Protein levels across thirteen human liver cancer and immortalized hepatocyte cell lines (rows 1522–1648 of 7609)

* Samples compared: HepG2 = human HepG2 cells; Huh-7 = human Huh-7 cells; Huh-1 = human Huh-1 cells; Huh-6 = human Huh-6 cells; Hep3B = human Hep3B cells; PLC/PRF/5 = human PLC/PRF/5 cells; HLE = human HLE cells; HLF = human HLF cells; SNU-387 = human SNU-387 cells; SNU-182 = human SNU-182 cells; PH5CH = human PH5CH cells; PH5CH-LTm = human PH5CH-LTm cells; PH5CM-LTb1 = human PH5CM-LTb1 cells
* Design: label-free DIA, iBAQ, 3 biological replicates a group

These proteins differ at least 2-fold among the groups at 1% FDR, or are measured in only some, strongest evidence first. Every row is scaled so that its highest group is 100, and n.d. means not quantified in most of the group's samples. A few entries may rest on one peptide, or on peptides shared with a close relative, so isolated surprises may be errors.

| Symbol | Protein name | HepG2 | Huh-7 | Huh-1 | Huh-6 | Hep3B | PLC/PRF/5 | HLE | HLF | SNU-387 | SNU-182 | PH5CH | PH5CH-LTm | PH5CM-LTb1 |
| --- | --- | --- | --- | --- | --- | --- | --- | --- | --- | --- | --- | --- | --- | --- |
| CDCA8 | Borealin | 16 | 55 | 46 | 76 | 66 | 26 | 84 | 71 | 23 | 20 | 75 | 99 | 100 |
| CCDC86 | Coiled-coil domain-containing protein 86 | 64 | 100 | 44 | 50 | 38 | 25 | 86 | 80 | 16 | 42 | 76 | 61 | 65 |
| TK1 | Thymidine kinase, cytosolic | 12 | 20 | 21 | 33 | 27 | 14 | 100 | 47 | 16 | 9 | 59 | 45 | 45 |
| CRYM | Ketimine reductase mu-crystallin | 4 | 10 | 34 | 23 | 19 | 62 | 86 | 100 | n.d. | 5 | 4 | n.d. | 3 |
| CFAP36 | Cilia- and flagella-associated protein 36 | 5 | 12 | 3 | 17 | 17 | 29 | 79 | 59 | 14 | 100 | 27 | 8 | 4 |
| LRPAP1 | Alpha-2-macroglobulin receptor-associated protein | 40 | 100 | 24 | 85 | 58 | 65 | 25 | 29 | 33 | 24 | 18 | 20 | 18 |
| SGTB | Small glutamine-rich tetratricopeptide repeat-containing protein beta | 30 | 54 | 22 | 19 | 12 | 8 | 53 | 35 | 100 | 69 | 36 | 45 | 56 |
| ENO1 | Alpha-enolase | 29 | 25 | 46 | 40 | 20 | 33 | 50 | 44 | 100 | 24 | 31 | 61 | 64 |
| CTSV | Cathepsin L2 | 17 | 25 | n.d. | 100 | 3 | 28 | 4 | 1 | n.d. | 16 | 11 | 4 | 5 |
| SMYD5 | Protein-lysine N-trimethyltransferase SMYD5 | 100 | 63 | 63 | 68 | 66 | 64 | 83 | 76 | 21 | 50 | 37 | 20 | 14 |
| MBOAT7 | Membrane-bound acylglycerophosphatidylinositol O-acyltransferase MBOAT7 | 25 | 9 | 30 | 55 | 21 | 50 | 54 | 78 | 100 | 45 | 47 | 63 | 48 |
| DNAJC25 | DnaJ homolog subfamily C member 25 | 42 | 35 | 36 | 45 | 12 | 37 | 15 | 14 | 100 | 45 | 8 | 6 | 2 |
| AKR1A1 | Aldo-keto reductase family 1 member A1 | 60 | 31 | 70 | 49 | 17 | 49 | 30 | 31 | 100 | 21 | 41 | 35 | 43 |
| IFT140 | Intraflagellar transport protein 140 homolog | 22 | 5 | n.d. | 4 | 47 | 38 | 81 | 100 | 47 | 33 | 34 | n.d. | 17 |
| NFIX | Nuclear factor 1 X-type | 13 | n.d. | n.d. | n.d. | 2 | n.d. | n.d. | 7 | 100 | 88 | 20 | 11 | 4 |
| SLC1A3 | Excitatory amino acid transporter 1 | 2 | 2 | n.d. | 7 | 3 | n.d. | n.d. | n.d. | 5 | 100 | 3 | n.d. | n.d. |
| WASF3 | Actin-binding protein WASF3 | 47 | 100 | n.d. | 59 | 4 | 18 | 44 | 27 | n.d. | <1 | n.d. | n.d. | n.d. |
| CCND1 | G1/S-specific cyclin-D1 | 16 | 8 | 6 | 20 | 5 | 5 | 16 | 4 | 100 | 27 | 11 | 52 | 75 |
| GOLIM4 | Golgi integral membrane protein 4 | 39 | 53 | 35 | 37 | 77 | 20 | 16 | 20 | 100 | 40 | 48 | 50 | 40 |
| RRP1B | Ribosomal RNA processing protein 1 homolog B | 74 | 49 | 63 | 88 | 60 | 100 | 46 | 64 | 12 | 86 | 87 | 49 | 70 |
| TTC38 | Tetratricopeptide repeat protein 38 | 100 | 42 | 35 | 39 | 83 | 21 | 9 | 10 | 16 | 7 | 12 | 7 | 7 |
| NAA16 | N-alpha-acetyltransferase 16, NatA auxiliary subunit | 93 | 82 | 68 | 2 | 100 | 90 | 97 | 88 | 27 | 23 | 86 | 49 | 35 |
| KLHDC4 | Kelch domain-containing protein 4 | 40 | 37 | 100 | 40 | 22 | 34 | 32 | 52 | 6 | 19 | 74 | 58 | 53 |
| SEMA4B | Semaphorin-4B | 3 | 11 | 5 | 24 | 6 | 100 | 14 | 9 | 23 | n.d. | 12 | n.d. | n.d. |
| SHMT1 | Serine hydroxymethyltransferase, cytosolic | 40 | 26 | 99 | 34 | 100 | 27 | 33 | 31 | 25 | 88 | 22 | 21 | 23 |
| MYO5B | Unconventional myosin-Vb | 62 | 19 | 28 | 100 | 29 | n.d. | <1 | 6 | 3 | 26 | 5 | 2 | 7 |
| TMEM260 | Protein O-mannosyl-transferase TMEM260 | 23 | 42 | 16 | 17 | 34 | 3 | 24 | 11 | 100 | n.d. | 54 | 39 | 90 |
| CLTA | Clathrin light chain A | 15 | 35 | 25 | 4 | 42 | 14 | 38 | 19 | 100 | 28 | 40 | 65 | 49 |
| TTF2 | Transcription termination factor 2 | 35 | 9 | 29 | 24 | 16 | 28 | 100 | 63 | 51 | 35 | 64 | 74 | 81 |
| MTSS2 | Protein MTSS 2 | 100 | 46 | 13 | 29 | 52 | 3 | 9 | 7 | 15 | 21 | 41 | 29 | 32 |
| DYNLT3 | Dynein light chain Tctex-type 3 | 12 | 5 | 66 | n.d. | 11 | 52 | 27 | 31 | 40 | 100 | 2 | n.d. | n.d. |
| TIMP1 | Metalloproteinase inhibitor 1 | 10 | n.d. | n.d. | 27 | n.d. | 8 | 73 | 63 | 100 | 33 | 21 | 24 | 26 |
| MARCKS | Myristoylated alanine-rich C-kinase substrate | 23 | 100 | 46 | 6 | 62 | 65 | 38 | 30 | 58 | 35 | 34 | 21 | 11 |
| ABCC2 | ATP-binding cassette sub-family C member 2 | 33 | 4 | 100 | 3 | 2 | 42 | 2 | 4 | n.d. | n.d. | n.d. | n.d. | n.d. |
| DPYSL4 | Dihydropyrimidinase-related protein 4 | 20 | 21 | 8 | 30 | 6 | n.d. | 51 | 31 | 100 | 74 | 26 | 21 | n.d. |
| NDUFS5 | NADH dehydrogenase [ubiquinone] iron-sulfur protein 5 | 100 | 39 | 45 | 37 | 32 | 40 | 34 | 31 | 56 | 40 | 24 | 21 | 20 |
| ZWINT | Outer kinetochore KNL1 complex subunit ZWINT | 8 | 23 | 19 | 30 | 27 | 12 | 63 | 49 | 26 | 13 | 75 | 100 | 85 |
| HIBADH | 3-hydroxyisobutyrate dehydrogenase, mitochondrial | 98 | 33 | 100 | 53 | 52 | 38 | 21 | 22 | 87 | 46 | 40 | 34 | 28 |
| NT5C3A | Cytosolic 5'-nucleotidase 3A | 27 | 20 | 100 | 18 | 17 | 79 | 26 | 30 | 22 | 24 | 30 | 22 | 21 |
| GINS3 | DNA replication complex GINS protein PSF3 | 15 | 31 | 23 | 20 | 14 | 5 | 79 | 30 | 17 | 18 | 80 | 100 | 100 |
| TJP3 | Tight junction protein ZO-3 | 35 | 15 | 46 | 8 | 73 | 100 | n.d. | n.d. | n.d. | 3 | n.d. | n.d. | n.d. |
| MGLL | Monoglyceride lipase | n.d. | 100 | 77 | n.d. | n.d. | 4 | 19 | 6 | 40 | 22 | 10 | 2 | 10 |
| MT-CO2 | Cytochrome c oxidase subunit 2 | 100 | 52 | 43 | 64 | 17 | 81 | 34 | 30 | 56 | 63 | 48 | 52 | 40 |
| MAP3K3 | Mitogen-activated protein kinase kinase kinase 3 | 17 | 100 | 5 | 6 | 13 | 8 | 30 | 21 | 95 | 9 | 18 | 44 | 56 |
| PPID | Peptidyl-prolyl cis-trans isomerase D | 77 | 71 | 45 | 100 | 60 | 54 | 79 | 75 | 39 | 21 | 59 | 75 | 71 |
| PI4KA | Phosphatidylinositol 4-kinase alpha | 26 | 36 | 9 | 35 | 35 | 22 | 17 | 18 | 65 | 100 | 23 | 30 | 32 |
| NFATC2IP | NFATC2-interacting protein | 53 | 33 | 65 | 57 | 24 | 34 | 87 | 87 | 33 | 8 | 95 | 90 | 100 |
| S100A16 | Protein S100-A16 | 9 | 9 | 11 | 100 | 20 | 67 | 3 | 10 | 17 | 49 | 11 | 6 | 4 |
| SDC2 | Syndecan-2 | 48 | 44 | 16 | 11 | 32 | n.d. | 6 | 6 | 7 | 100 | 22 | 24 | 40 |
| ARHGEF5 | Rho guanine nucleotide exchange factor 5 | 3 | 57 | 100 | 42 | 89 | 73 | 17 | 10 | 5 | 84 | 18 | 2 | 2 |
| OTUD7B | OTU domain-containing protein 7B | 18 | 49 | 100 | 19 | 68 | 63 | 32 | 38 | 16 | 55 | 22 | 23 | 23 |
| POMGNT1 | Protein O-linked-mannose beta-1,2-N-acetylglucosaminyltransferase 1 | 89 | 53 | 70 | 68 | 2 | 71 | 57 | 92 | 100 | 87 | 36 | n.d. | n.d. |
| IGF2BP3 | Insulin-like growth factor 2 mRNA-binding protein 3 | 91 | 60 | 23 | 60 | 100 | 31 | 53 | 54 | 37 | 97 | 32 | 44 | 47 |
| MGST1 | Microsomal glutathione S-transferase 1 | 57 | 24 | 100 | 39 | 42 | 71 | 18 | 22 | 58 | 1 | 2 | 14 | n.d. |
| AGL | Glycogen debranching enzyme | 32 | 54 | 100 | 78 | 27 | 50 | 17 | 13 | 27 | 37 | 23 | 36 | 43 |
| H3-7 | Histone H3-7 | 69 | 71 | 57 | 45 | 50 | 48 | 52 | 60 | 100 | 14 | 50 | 70 | 69 |
| BCAP29 | B-cell receptor-associated protein 29 | 10 | 33 | 28 | 13 | 13 | 63 | 56 | 50 | 100 | 49 | 29 | 18 | 14 |
| ACTN4 | Alpha-actinin-4 | 53 | 74 | 28 | 35 | 53 | 23 | 43 | 47 | 100 | 73 | 33 | 36 | 34 |
| MOB3A | MOB kinase activator 3A | n.d. | 4 | 20 | n.d. | 46 | 6 | 83 | 100 | 28 | 3 | 17 | 4 | 10 |
| CRLF1 | Cytokine receptor-like factor 1 | 100 | 6 | n.d. | n.d. | 37 | n.d. | n.d. | n.d. | n.d. | 2 | n.d. | n.d. | n.d. |
| GLCCI1 | Glucocorticoid-induced transcript 1 protein | 2 | 28 | 26 | 12 | 100 | 8 | 9 | 17 | n.d. | 49 | 17 | 16 | 22 |
| CTNNAL1 | Alpha-catulin | 77 | 72 | 39 | 69 | 100 | 13 | 30 | 29 | 77 | 27 | 53 | 49 | 45 |
| TGFB1 | Transforming growth factor beta-1 proprotein | 12 | 41 | 2 | 31 | 61 | 3 | 65 | 100 | 92 | 76 | 87 | 93 | 90 |
| SIPA1L2 | Signal-induced proliferation-associated 1-like protein 2 | n.d. | 7 | n.d. | 69 | n.d. | n.d. | n.d. | n.d. | n.d. | 100 | 2 | n.d. | n.d. |
| PLAU | Urokinase-type plasminogen activator | n.d. | n.d. | n.d. | n.d. | n.d. | n.d. | 100 | 68 | 29 | n.d. | 6 | 5 | 4 |
| KIF13A | Kinesin-like protein KIF13A | 58 | 6 | 19 | <1 | 83 | 33 | 46 | 42 | 100 | 13 | 31 | 33 | 5 |
| ASPSCR1 | Tether containing UBX domain for GLUT4 | 100 | 28 | 24 | 18 | 35 | 21 | 23 | 24 | 47 | 30 | 30 | 46 | 48 |
| EML2 | Echinoderm microtubule-associated protein-like 2 | 42 | 44 | 42 | 21 | 51 | 55 | 12 | 39 | 100 | 4 | 19 | 17 | 21 |
| POSTN | Periostin | 18 | 29 | 10 | 16 | 36 | 5 | 19 | 10 | 100 | 72 | 28 | 53 | 71 |
| PLS3 | Plastin-3 | 17 | 26 | 32 | 20 | 27 | 50 | 22 | 12 | 86 | 100 | 26 | 20 | 25 |
| CAPNS1 | Calpain small subunit 1 | 15 | 13 | 21 | 26 | 35 | 33 | 41 | 46 | 100 | 46 | 35 | 31 | 33 |
| SEC63 | Translocation protein SEC63 homolog | 46 | 53 | 39 | 31 | 44 | 100 | 43 | 43 | 65 | 24 | 29 | 23 | 20 |
| CAPN1 | Calpain-1 catalytic subunit | 39 | 22 | 42 | 47 | 53 | 100 | 31 | 29 | 54 | 52 | 34 | 29 | 27 |
| YIF1B | Protein YIF1B | 32 | 6 | 28 | 63 | 10 | 69 | 90 | 61 | 17 | 100 | 39 | 14 | 10 |
| DDX31 | ATP-dependent DNA helicase DDX31 | 63 | 57 | 81 | 100 | 44 | 70 | 48 | 69 | 4 | 57 | 45 | 27 | 35 |
| FKBP8 | Peptidyl-prolyl cis-trans isomerase FKBP8 | 26 | 33 | 17 | 22 | 49 | 29 | 36 | 35 | 100 | 47 | 52 | 64 | 57 |
| UCK2 | Uridine-cytidine kinase 2 | 22 | 20 | 62 | 37 | 47 | 36 | 84 | 95 | 22 | 21 | 77 | 100 | 100 |
| AUH | Methylglutaconyl-CoA hydratase, mitochondrial | 100 | 58 | 87 | 24 | 21 | 23 | 10 | n.d. | 58 | 38 | 26 | 42 | 38 |
| AKAP17A | A-kinase anchor protein 17A | 29 | 42 | 7 | 28 | 10 | 20 | 9 | 30 | 37 | 100 | 37 | 15 | 16 |
| ECH1 | Delta(3,5)-Delta(2,4)-dienoyl-CoA isomerase, mitochondrial | 78 | 47 | 77 | 17 | 33 | 100 | 32 | 34 | 58 | 29 | 13 | 11 | 11 |
| CORO7 | Coronin-7 | 40 | 27 | 58 | 51 | 31 | 100 | 11 | 18 | 77 | 33 | 49 | 54 | 63 |
| SLC25A13 | Electrogenic aspartate/glutamate antiporter SLC25A13, mitochondrial | 77 | 48 | 79 | 82 | 80 | 100 | 40 | 36 | 43 | 96 | 34 | 27 | 23 |
| THG1L | Probable tRNA(His) guanylyltransferase | 32 | 10 | 34 | 35 | 25 | 54 | 68 | 79 | 59 | 75 | 57 | 100 | 85 |
| STOM | Stomatin | 46 | 100 | 77 | n.d. | 50 | 54 | 40 | 30 | 45 | 12 | 39 | 79 | 92 |
| CST3 | Cystatin-C | 75 | 19 | 16 | 100 | 14 | 20 | 13 | 16 | 64 | 26 | 11 | 14 | 10 |
| LAP3 | Cytosol aminopeptidase | 74 | 100 | 20 | 39 | 57 | 66 | 55 | 53 | 37 | 41 | 38 | 42 | 44 |
| MTHFD1L | Monofunctional C1-tetrahydrofolate synthase, mitochondrial | 86 | 45 | 34 | 48 | 35 | 54 | 21 | 23 | 46 | 100 | 44 | 47 | 45 |
| PLIN3 | Perilipin-3 | 26 | 32 | 13 | 29 | 57 | 22 | 62 | 48 | 100 | 14 | 25 | 34 | 29 |
| MTA2 | Metastasis-associated protein MTA2 | 28 | 72 | 52 | 28 | 73 | 22 | 43 | 43 | 46 | 27 | 88 | 100 | 92 |
| VCAM1 | Vascular cell adhesion protein 1 | 17 | 54 | 10 | 4 | 5 | 2 | 31 | 34 | 60 | 7 | 78 | 100 | 40 |
| RELB | Transcription factor RelB | 9 | 40 | 38 | 12 | 64 | 100 | 46 | 51 | 40 | 18 | 57 | 77 | 51 |
| PUM3 | Pumilio homolog 3 | 92 | 47 | 2 | 100 | 45 | 52 | 56 | 69 | 29 | 88 | 65 | 60 | 69 |
| WDR41 | WD repeat-containing protein 41 | 59 | 23 | 20 | 50 | 16 | 41 | 74 | 75 | 34 | 100 | 19 | 9 | 6 |
| CNN3 | Calponin-3 | 11 | 28 | 17 | 30 | 17 | 16 | 16 | 12 | 100 | 44 | 25 | 25 | 27 |
| DCAKD | Dephospho-CoA kinase domain-containing protein | 100 | 25 | 27 | 56 | 26 | 56 | 14 | 26 | 64 | 78 | 16 | 12 | 7 |
| ARVCF | Splicing regulator ARVCF | 32 | 26 | 7 | 14 | 37 | n.d. | 5 | 7 | 5 | 100 | 10 | 5 | 8 |
| FDFT1 | Squalene synthase | 56 | 100 | 14 | 32 | 22 | 15 | 38 | 22 | 14 | 13 | 27 | 12 | 14 |
| PARP12 | Protein mono-ADP-ribosyltransferase PARP12 | 19 | 35 | 76 | 37 | 55 | 30 | 38 | 48 | 100 | 7 | 39 | 68 | 66 |
| TRAF4 | TNF receptor-associated factor 4 | 33 | 66 | 28 | 100 | 36 | 36 | 13 | 4 | n.d. | 11 | 4 | 5 | 3 |
| GMDS | GDP-mannose 4,6 dehydratase | 94 | 38 | 24 | 48 | 68 | 100 | 10 | 6 | 6 | 43 | 9 | 13 | 5 |
| CTAG2 | Cancer/testis antigen 2 | <1 | n.d. | 100 | <1 | n.d. | 49 | n.d. | n.d. | n.d. | <1 | n.d. | n.d. | n.d. |
| SLC43A3 | Equilibrative nucleobase transporter 1 | n.d. | 10 | n.d. | 13 | 77 | n.d. | n.d. | 4 | 24 | n.d. | 78 | 80 | 100 |
| CUTA | Protein CutA | 3 | 5 | 3 | 2 | 21 | 3 | 32 | 4 | 100 | 6 | 32 | 73 | 73 |
| CACYBP | Calcyclin-binding protein | 39 | 41 | 38 | 52 | 82 | 71 | 63 | 71 | 49 | 20 | 82 | 92 | 100 |
| GPX1 | Glutathione peroxidase 1 | 37 | 39 | 9 | 8 | 10 | 11 | 16 | 7 | 61 | 100 | 16 | 10 | 9 |
| RAB17 | Ras-related protein Rab-17 | 13 | 11 | n.d. | 100 | 54 | n.d. | n.d. | n.d. | n.d. | n.d. | n.d. | n.d. | 2 |
| MTHFR | Methylenetetrahydrofolate reductase (NADPH) | 5 | 12 | 8 | 26 | 30 | 100 | 10 | 33 | 5 | 13 | 6 | n.d. | 3 |
| RRM2 | Ribonucleoside-diphosphate reductase subunit M2 | 39 | 40 | 31 | 34 | 25 | 36 | 97 | 100 | 57 | 30 | 49 | 66 | 61 |
| LAMB2 | Laminin subunit beta-2 | 80 | 46 | 7 | 36 | 33 | 100 | 28 | 29 | 37 | 44 | 10 | 5 | 11 |
| FBN1 | Fibrillin-1 | n.d. | n.d. | n.d. | n.d. | 2 | n.d. | <1 | <1 | 1 | 100 | 2 | n.d. | n.d. |
| CCDC28A | Coiled-coil domain-containing protein 28A | 39 | 50 | 66 | 8 | 87 | 10 | 10 | 17 | 42 | 100 | 33 | 4 | 17 |
| BOLA1 | BolA-like protein 1 | 8 | 54 | 95 | 45 | 100 | 32 | 10 | 13 | 61 | 99 | 83 | 81 | 61 |
| SLC29A2 | Equilibrative nucleoside transporter 2 | n.d. | 100 | 15 | n.d. | 48 | 23 | 3 | 3 | n.d. | n.d. | 2 | n.d. | n.d. |
| FADD | FAS-associated death domain protein | 11 | 20 | 20 | 24 | 64 | 20 | 26 | 17 | 100 | 31 | 52 | 53 | 46 |
| ABCD3 | ATP-binding cassette sub-family D member 3 | 53 | 59 | 62 | 59 | 53 | 100 | 20 | 26 | 30 | 36 | 19 | 14 | 19 |
| PIN1 | Peptidyl-prolyl cis-trans isomerase NIMA-interacting 1 | 21 | 67 | 23 | 12 | 44 | 16 | 41 | 37 | 48 | 63 | 72 | 76 | 100 |
| LPCAT1 | Lysophosphatidylcholine acyltransferase 1 | 33 | 9 | 19 | 100 | 29 | 19 | 41 | 47 | 71 | 81 | 35 | 44 | 32 |
| ETFB | Electron transfer flavoprotein subunit beta | 74 | 67 | 100 | 54 | 65 | 45 | 29 | 22 | 42 | 25 | 18 | 25 | 19 |
| SPRY2 | Protein sprouty homolog 2 | n.d. | 18 | n.d. | 2 | n.d. | n.d. | n.d. | n.d. | 100 | 14 | 27 | 9 | 8 |
| ATP2B1 | Plasma membrane calcium-transporting ATPase 1 | 31 | 100 | 67 | 46 | 57 | 47 | 15 | 22 | 89 | 48 | 38 | 32 | 25 |
| DAGLB | Diacylglycerol lipase-beta | 21 | 11 | 21 | 26 | 38 | 16 | 86 | 100 | 31 | 35 | 45 | 69 | 69 |
| MEST | Mesoderm-specific transcript homolog protein | 6 | 16 | 2 | n.d. | 8 | 2 | 19 | 3 | n.d. | 100 | 11 | 6 | 4 |
| ERRFI1 | ERBB receptor feedback inhibitor 1 | 17 | 16 | 18 | 22 | 8 | 21 | 46 | 100 | 35 | 3 | 2 | 5 | n.d. |
| CAP2 | Adenylyl cyclase-associated protein 2 | 42 | 51 | 70 | 21 | 54 | 67 | 85 | 99 | 100 | 72 | 76 | 67 | 56 |
| TPRG1L | Tumor protein p63-regulated gene 1-like protein | 17 | 11 | 17 | 100 | 7 | 23 | 10 | 12 | 22 | 14 | 10 | 9 | 11 |
| SCCPDH | Saccharopine dehydrogenase-like oxidoreductase | 46 | 58 | 72 | 21 | 32 | 79 | 24 | 28 | 46 | 100 | 33 | 31 | 41 |
| LAMA1 | Laminin subunit alpha-1 | 3 | 2 | <1 | 100 | <1 | 1 | 13 | 3 | 2 | 16 | <1 | 3 | 3 |